## Protein levels across the four chambers of the rat heart (rows 1–106 of 850)

Whole free walls of the left and right atria and ventricles were collected from rat hearts. Proteins were quantified by label-free mass spectrometry after high-pH fractionation to compare the chambers.

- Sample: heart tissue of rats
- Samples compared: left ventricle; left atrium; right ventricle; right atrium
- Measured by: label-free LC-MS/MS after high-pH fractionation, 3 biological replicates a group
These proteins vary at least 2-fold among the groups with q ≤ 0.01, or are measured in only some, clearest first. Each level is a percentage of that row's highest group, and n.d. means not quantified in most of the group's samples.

{"gene name": "Mybphl", "protein name": "Myosin-binding protein H-like", "left ventricle": "<1", "left atrium": 94, "right ventricle": "<1", "right atrium": 100}
{"gene name": "Aldh1b1", "protein name": "aldehyde dehydrogenase 1 family, member B1", "left ventricle": "<1", "left atrium": 100, "right ventricle": "<1", "right atrium": 78}
{"gene name": "Stard10", "protein name": "StAR-related lipid transfer (START) domain containing 10", "left ventricle": "<1", "left atrium": 80, "right ventricle": 2, "right atrium": 100}
{"gene name": "Pam", "protein name": "peptidylglycine alpha-amidating monooxygenase", "left ventricle": 2, "left atrium": 94, "right ventricle": 3, "right atrium": 100}
{"gene name": "Myl4", "protein name": "myosin, light chain 4", "left ventricle": "<1", "left atrium": 100, "right ventricle": 1, "right atrium": 79}
{"gene name": "Myl7", "protein name": "myosin, light chain 7, regulatory", "left ventricle": "<1", "left atrium": 100, "right ventricle": 2, "right atrium": 88}
{"gene name": "Myl2", "protein name": "Myosin regulatory light chain 2, ventricular/cardiac muscle isoform", "left ventricle": 39, "left atrium": "<1", "right ventricle": 100, "right atrium": "<1"}
{"gene name": "Nppa", "protein name": "Natriuretic peptides A", "left ventricle": "<1", "left atrium": 100, "right ventricle": 3, "right atrium": 87}
{"gene name": "Myl10", "protein name": "myosin, light chain 10, regulatory", "left ventricle": 40, "left atrium": 1, "right ventricle": 100, "right atrium": 2}
{"gene name": "Myom3", "protein name": "myomesin 3", "left ventricle": 100, "left atrium": 1, "right ventricle": 38, "right atrium": "<1"}
{"gene name": "Gpsm1", "protein name": "G-protein signaling modulator 1", "left ventricle": 100, "left atrium": 2, "right ventricle": 89, "right atrium": 3}
{"gene name": "Dkk3", "protein name": "dickkopf WNT signaling pathway inhibitor 3", "left ventricle": 7, "left atrium": 100, "right ventricle": 2, "right atrium": 83}
{"gene name": "Myl3", "protein name": "Myosin light chain 3", "left ventricle": 33, "left atrium": 3, "right ventricle": 100, "right atrium": 3}
{"gene name": "Epha4", "protein name": "Eph receptor A4", "left ventricle": 2, "left atrium": 100, "right ventricle": 3, "right atrium": 65}
{"gene name": "Sbk2", "protein name": "Serine/threonine-protein kinase SBK2", "left ventricle": 2, "left atrium": 91, "right ventricle": 4, "right atrium": 100}
{"gene name": "RGD1311744", "protein name": "similar to RIKEN cDNA 5830475I06", "left ventricle": 2, "left atrium": 100, "right ventricle": 3, "right atrium": 76}
{"gene name": "Snca", "protein name": "synuclein, alpha (non A4 component of amyloid precursor)", "left ventricle": 5, "left atrium": 100, "right ventricle": 8, "right atrium": 55}
{"gene name": "Tuba8", "protein name": "Tubulin alpha-8 chain", "left ventricle": 100, "left atrium": 7, "right ventricle": 86, "right atrium": 6}
{"gene name": "Myh7", "protein name": "myosin, heavy chain 7, cardiac muscle, beta", "left ventricle": 22, "left atrium": 4, "right ventricle": 100, "right atrium": 3}
{"gene name": "Rpl3l", "protein name": "ribosomal protein L3-like", "left ventricle": 100, "left atrium": 7, "right ventricle": 72, "right atrium": 7}
{"gene name": "Krt8", "protein name": "Keratin, type II cytoskeletal 8", "left ventricle": 3, "left atrium": 100, "right ventricle": 14, "right atrium": 99}
{"gene name": "Cpe", "protein name": "carboxypeptidase E", "left ventricle": 3, "left atrium": 100, "right ventricle": 3, "right atrium": 91}
{"gene name": "Prkag2", "protein name": "protein kinase, AMP-activated, gamma 2 non-catalytic subunit", "left ventricle": 4, "left atrium": 100, "right ventricle": 5, "right atrium": 73}
{"gene name": "Tp53i3", "protein name": "Quinone oxidoreductase-like protein 2", "left ventricle": 93, "left atrium": 6, "right ventricle": 100, "right atrium": 3}
{"gene name": "Npr3", "protein name": "natriuretic peptide receptor 3", "left ventricle": 5, "left atrium": 100, "right ventricle": 10, "right atrium": 89}
{"gene name": "Pdk3", "protein name": "pyruvate dehydrogenase kinase, isozyme 3", "left ventricle": 8, "left atrium": 91, "right ventricle": 8, "right atrium": 100}
{"gene name": "Trim72", "protein name": "Tripartite motif-containing protein 72", "left ventricle": 91, "left atrium": 9, "right ventricle": 100, "right atrium": 15}
{"gene name": "Nppb", "protein name": "Natriuretic peptides B", "left ventricle": "n.d.", "left atrium": 97, "right ventricle": 3, "right atrium": 100}
{"gene name": "Itpr1", "protein name": "inositol 1,4,5-trisphosphate receptor, type 1", "left ventricle": 23, "left atrium": 94, "right ventricle": 7, "right atrium": 100}
{"gene name": "Kcnj3", "protein name": "potassium inwardly-rectifying channel, subfamily J, member 3", "left ventricle": 5, "left atrium": 100, "right ventricle": 4, "right atrium": 93}
{"gene name": "Fam213b", "protein name": "family with sequence similarity 213, member B", "left ventricle": 100, "left atrium": 19, "right ventricle": 80, "right atrium": 7}
{"gene name": "Igsf1", "protein name": "immunoglobulin superfamily, member 1", "left ventricle": 5, "left atrium": 100, "right ventricle": 4, "right atrium": 75}
{"gene name": "Plin5", "protein name": "Perilipin-5", "left ventricle": 93, "left atrium": 5, "right ventricle": 100, "right atrium": 14}
{"gene name": "Acadm", "protein name": "acyl-CoA dehydrogenase, C-4 to C-12 straight chain", "left ventricle": 93, "left atrium": 15, "right ventricle": 100, "right atrium": 18}
{"gene name": "Pln", "protein name": "phospholamban", "left ventricle": 100, "left atrium": 13, "right ventricle": 23, "right atrium": 8}
{"gene name": "Ppl", "protein name": "periplakin", "left ventricle": 8, "left atrium": 100, "right ventricle": 22, "right atrium": 93}
{"gene name": "Pgghg", "protein name": "ATH1, acid trehalase-like 1 (yeast)", "left ventricle": 10, "left atrium": 100, "right ventricle": 18, "right atrium": 87}
{"gene name": "Gpt", "protein name": "Alanine aminotransferase 1", "left ventricle": 87, "left atrium": 12, "right ventricle": 100, "right atrium": 17}
{"gene name": "Bdh1", "protein name": "3-hydroxybutyrate dehydrogenase, type 1", "left ventricle": 100, "left atrium": 10, "right ventricle": 95, "right atrium": 12}
{"gene name": "Acads", "protein name": "acyl-CoA dehydrogenase, C-2 to C-3 short chain", "left ventricle": 84, "left atrium": 17, "right ventricle": 100, "right atrium": 19}
{"gene name": "Clu", "protein name": "clusterin", "left ventricle": 17, "left atrium": 100, "right ventricle": 16, "right atrium": 75}
{"gene name": "Smyd2", "protein name": "N-lysine methyltransferase SMYD2", "left ventricle": 75, "left atrium": 7, "right ventricle": 100, "right atrium": 4}
{"gene name": "Agpat4", "protein name": "1-acyl-sn-glycerol-3-phosphate acyltransferase delta", "left ventricle": 7, "left atrium": 100, "right ventricle": 12, "right atrium": 74}
{"gene name": "Alas1", "protein name": "aminolevulinate, delta-, synthase 1", "left ventricle": 100, "left atrium": 29, "right ventricle": 93, "right atrium": 9}
{"gene name": "Plin2", "protein name": "perilipin 2", "left ventricle": 100, "left atrium": 17, "right ventricle": 92, "right atrium": 13}
{"gene name": "Slc25a34", "protein name": "solute carrier family 25, member 34", "left ventricle": 88, "left atrium": 12, "right ventricle": 100, "right atrium": 17}
{"gene name": "Coq10a", "protein name": "coenzyme Q10 homolog A (S. cerevisiae)", "left ventricle": 100, "left atrium": 17, "right ventricle": 96, "right atrium": 12}
{"gene name": "Adhfe1", "protein name": "alcohol dehydrogenase, iron containing, 1", "left ventricle": 100, "left atrium": 12, "right ventricle": 71, "right atrium": 15}
{"gene name": "Amph", "protein name": "amphiphysin", "left ventricle": 9, "left atrium": 99, "right ventricle": 14, "right atrium": 100}
{"gene name": "Crat", "protein name": "carnitine O-acetyltransferase", "left ventricle": 100, "left atrium": 19, "right ventricle": 95, "right atrium": 20}
{"gene name": "Timp3", "protein name": "TIMP metallopeptidase inhibitor 3", "left ventricle": 8, "left atrium": 84, "right ventricle": 35, "right atrium": 100}
{"gene name": "Cox7a1", "protein name": "Uncharacterized protein", "left ventricle": 100, "left atrium": 6, "right ventricle": 33, "right atrium": 5}
{"gene name": "Gpc4", "protein name": "glypican 4", "left ventricle": 21, "left atrium": 91, "right ventricle": 18, "right atrium": 100}
{"gene name": "Dhrs4", "protein name": "Dehydrogenase/reductase SDR family member 4", "left ventricle": 74, "left atrium": 22, "right ventricle": 100, "right atrium": 17}
{"gene name": "Tppp3", "protein name": "Tubulin polymerization-promoting protein family member 3", "left ventricle": 18, "left atrium": 79, "right ventricle": 22, "right atrium": 100}
{"gene name": "Slc25a22", "protein name": "Mitochondrial glutamate carrier 1", "left ventricle": 87, "left atrium": 20, "right ventricle": 100, "right atrium": 18}
{"gene name": "Ndufaf6", "protein name": "NADH dehydrogenase (ubiquinone) complex I, assembly factor 6", "left ventricle": 100, "left atrium": 15, "right ventricle": 74, "right atrium": 17}
{"gene name": "Acaa2", "protein name": "acetyl-CoA acyltransferase 2", "left ventricle": 100, "left atrium": 20, "right ventricle": 98, "right atrium": 23}
{"gene name": "Nap1l5", "protein name": "Nucleosome assembly protein 1-like 5", "left ventricle": 7, "left atrium": 51, "right ventricle": "n.d.", "right atrium": 100}
{"gene name": "Pfkfb2", "protein name": "6-phosphofructo-2-kinase/fructose-2,6-bisphosphatase 2", "left ventricle": 100, "left atrium": 14, "right ventricle": 82, "right atrium": 19}
{"gene name": "Eci2", "protein name": "enoyl-CoA delta isomerase 2", "left ventricle": 100, "left atrium": 18, "right ventricle": 94, "right atrium": 26}
{"gene name": "Macrod1", "protein name": "MACRO domain containing 1", "left ventricle": 89, "left atrium": 21, "right ventricle": 100, "right atrium": 26}
{"gene name": "Mtfp1", "protein name": "mitochondrial fission process 1", "left ventricle": 100, "left atrium": 16, "right ventricle": 76, "right atrium": 23}
{"gene name": "Aspnl1", "protein name": "asporin", "left ventricle": 9, "left atrium": 100, "right ventricle": 35, "right atrium": 75}
{"gene name": "Ndufab1", "protein name": "similar to Acyl carrier protein, mitochondrial precursor (ACP) (NADH-ubiquinone oxidoreductase 9.6 kDa subunit) (CI-SDAP)", "left ventricle": 89, "left atrium": 20, "right ventricle": 100, "right atrium": 19}
{"gene name": "Cyp27a1", "protein name": "cytochrome P450, family 27, subfamily a, polypeptide 1", "left ventricle": 100, "left atrium": 11, "right ventricle": 51, "right atrium": 8}
{"gene name": "Spryd7", "protein name": "SPRY domain-containing protein 7", "left ventricle": 17, "left atrium": 100, "right ventricle": 19, "right atrium": 87}
{"gene name": "Ckmt2", "protein name": "creatine kinase, mitochondrial 2", "left ventricle": 90, "left atrium": 13, "right ventricle": 100, "right atrium": 23}
{"gene name": "Acot2", "protein name": "acyl-CoA thioesterase 2", "left ventricle": 100, "left atrium": 22, "right ventricle": 89, "right atrium": 27}
{"gene name": "Cdh11", "protein name": "cadherin 11", "left ventricle": 14, "left atrium": 56, "right ventricle": 13, "right atrium": 100}
{"gene name": "Mecr", "protein name": "mitochondrial trans-2-enoyl-CoA reductase", "left ventricle": 81, "left atrium": 18, "right ventricle": 100, "right atrium": 20}
{"gene name": "Echdc3", "protein name": "enoyl CoA hydratase domain containing 3", "left ventricle": 100, "left atrium": 11, "right ventricle": 92, "right atrium": 15}
{"gene name": "Amt", "protein name": "aminomethyltransferase", "left ventricle": 10, "left atrium": 72, "right ventricle": 20, "right atrium": 100}
{"gene name": "Coa5", "protein name": "cytochrome C oxidase assembly factor 5", "left ventricle": 100, "left atrium": 14, "right ventricle": 96, "right atrium": 34}
{"gene name": "Cox20", "protein name": "COX20 cytochrome C oxidase assembly factor", "left ventricle": 100, "left atrium": 19, "right ventricle": 53, "right atrium": 23}
{"gene name": "Cpt2", "protein name": "carnitine palmitoyltransferase 2", "left ventricle": 90, "left atrium": 23, "right ventricle": 100, "right atrium": 29}
{"gene name": "Lrrfip2", "protein name": "Leucine-rich repeat flightless-interacting protein 2", "left ventricle": 14, "left atrium": 100, "right ventricle": 28, "right atrium": 81}
{"gene name": "Ndufb10", "protein name": "NADH dehydrogenase (ubiquinone) 1 beta subcomplex, 10", "left ventricle": 100, "left atrium": 13, "right ventricle": 51, "right atrium": 16}
{"gene name": "Eci1", "protein name": "enoyl-CoA delta isomerase 1", "left ventricle": 92, "left atrium": 27, "right ventricle": 100, "right atrium": 30}
{"gene name": "Mrpl33", "protein name": "mitochondrial ribosomal protein L33", "left ventricle": 100, "left atrium": "n.d.", "right ventricle": 46, "right atrium": 15}
{"gene name": "Nampt", "protein name": "Nicotinamide phosphoribosyltransferase", "left ventricle": 100, "left atrium": 24, "right ventricle": 84, "right atrium": 23}
{"gene name": "Acad10", "protein name": "acyl-CoA dehydrogenase family, member 10", "left ventricle": 100, "left atrium": 21, "right ventricle": 86, "right atrium": 20}
{"gene name": "Pdk1", "protein name": "pyruvate dehydrogenase kinase, isozyme 1", "left ventricle": 100, "left atrium": 28, "right ventricle": 89, "right atrium": 25}
{"gene name": "Gnao1", "protein name": "Guanine nucleotide-binding protein G(o) subunit alpha", "left ventricle": 23, "left atrium": 100, "right ventricle": 22, "right atrium": 89}
{"gene name": "Slc25a20", "protein name": "solute carrier family 25 (carnitine/acylcarnitine translocase), member 20", "left ventricle": 92, "left atrium": 22, "right ventricle": 100, "right atrium": 27}
{"gene name": "Etfdh", "protein name": "electron-transferring-flavoprotein dehydrogenase", "left ventricle": 87, "left atrium": 27, "right ventricle": 100, "right atrium": 24}
{"gene name": "Xirp2", "protein name": "xin actin-binding repeat containing 2", "left ventricle": 15, "left atrium": 83, "right ventricle": 24, "right atrium": 100}
{"gene name": "Actn2", "protein name": "actinin alpha 2", "left ventricle": 20, "left atrium": 96, "right ventricle": 55, "right atrium": 100}
{"gene name": "Ech1", "protein name": "enoyl CoA hydratase 1, peroxisomal", "left ventricle": 88, "left atrium": 26, "right ventricle": 100, "right atrium": 31}
{"gene name": "Corin", "protein name": "corin, serine peptidase", "left ventricle": 19, "left atrium": 100, "right ventricle": 24, "right atrium": 85}
{"gene name": "Tesc", "protein name": "tescalcin", "left ventricle": 100, "left atrium": 24, "right ventricle": 84, "right atrium": 22}
{"gene name": "Tdrkh", "protein name": "tudor and KH domain containing", "left ventricle": 17, "left atrium": 94, "right ventricle": 17, "right atrium": 100}
{"gene name": "Sco2", "protein name": "SCO cytochrome oxidase deficient homolog 2 (yeast)", "left ventricle": 100, "left atrium": 27, "right ventricle": 86, "right atrium": 23}
{"gene name": "Fabp3", "protein name": "Fatty acid-binding protein, heart", "left ventricle": 99, "left atrium": 26, "right ventricle": 100, "right atrium": 29}
{"gene name": "Apobec2", "protein name": "apolipoprotein B mRNA editing enzyme, catalytic polypeptide-like 2", "left ventricle": 11, "left atrium": 32, "right ventricle": 100, "right atrium": 31}
{"gene name": "Ndufb5", "protein name": "NADH dehydrogenase (ubiquinone) 1 beta subcomplex, 5", "left ventricle": 100, "left atrium": 13, "right ventricle": 45, "right atrium": 15}
{"gene name": "Sort1", "protein name": "sortilin 1", "left ventricle": 21, "left atrium": 95, "right ventricle": 17, "right atrium": 100}
{"gene name": "Ndufa1", "protein name": "NADH dehydrogenase (ubiquinone) 1 alpha subcomplex, 1", "left ventricle": 100, "left atrium": 11, "right ventricle": 46, "right atrium": 10}
{"gene name": "Arfgef1", "protein name": "ADP-ribosylation factor guanine nucleotide-exchange factor 1(brefeldin A-inhibited)", "left ventricle": 31, "left atrium": 100, "right ventricle": 25, "right atrium": 90}
{"gene name": "Pycs", "protein name": "aldehyde dehydrogenase 18 family, member A1", "left ventricle": 17, "left atrium": 100, "right ventricle": 26, "right atrium": 78}
{"gene name": "Coq5", "protein name": "2-methoxy-6-polyprenyl-1,4-benzoquinol methylase, mitochondrial", "left ventricle": 100, "left atrium": 27, "right ventricle": 81, "right atrium": 28}
{"gene name": "Aldh5a1", "protein name": "aldehyde dehydrogenase 5 family, member A1", "left ventricle": 95, "left atrium": 28, "right ventricle": 100, "right atrium": 29}
{"gene name": "Tuba1c", "protein name": "tubulin alpha-1C chain-like", "left ventricle": 12, "left atrium": 85, "right ventricle": 40, "right atrium": 100}
{"gene name": "Cacna2d2", "protein name": "calcium channel, voltage-dependent, alpha 2/delta subunit 2", "left ventricle": 29, "left atrium": 100, "right ventricle": 18, "right atrium": 68}
{"gene name": "Acadvl", "protein name": "acyl-CoA dehydrogenase, very long chain", "left ventricle": 100, "left atrium": 28, "right ventricle": 95, "right atrium": 28}
{"gene name": "Tmsb4x", "protein name": "thymosin, beta 4, X chromosome", "left ventricle": 17, "left atrium": 23, "right ventricle": 100, "right atrium": 37}

Atria are marked by myosin-binding protein H-like, natriuretic peptides A and B, the atrial light chains Myl4 and Myl7, and the acetylcholine-activated potassium channel subunit Kcnj3. Ventricles show high Myl2, Myl3 and beta-myosin heavy chain (Myh7). Mitochondrial proteins are generally higher in the ventricles, most of all the left ventricle.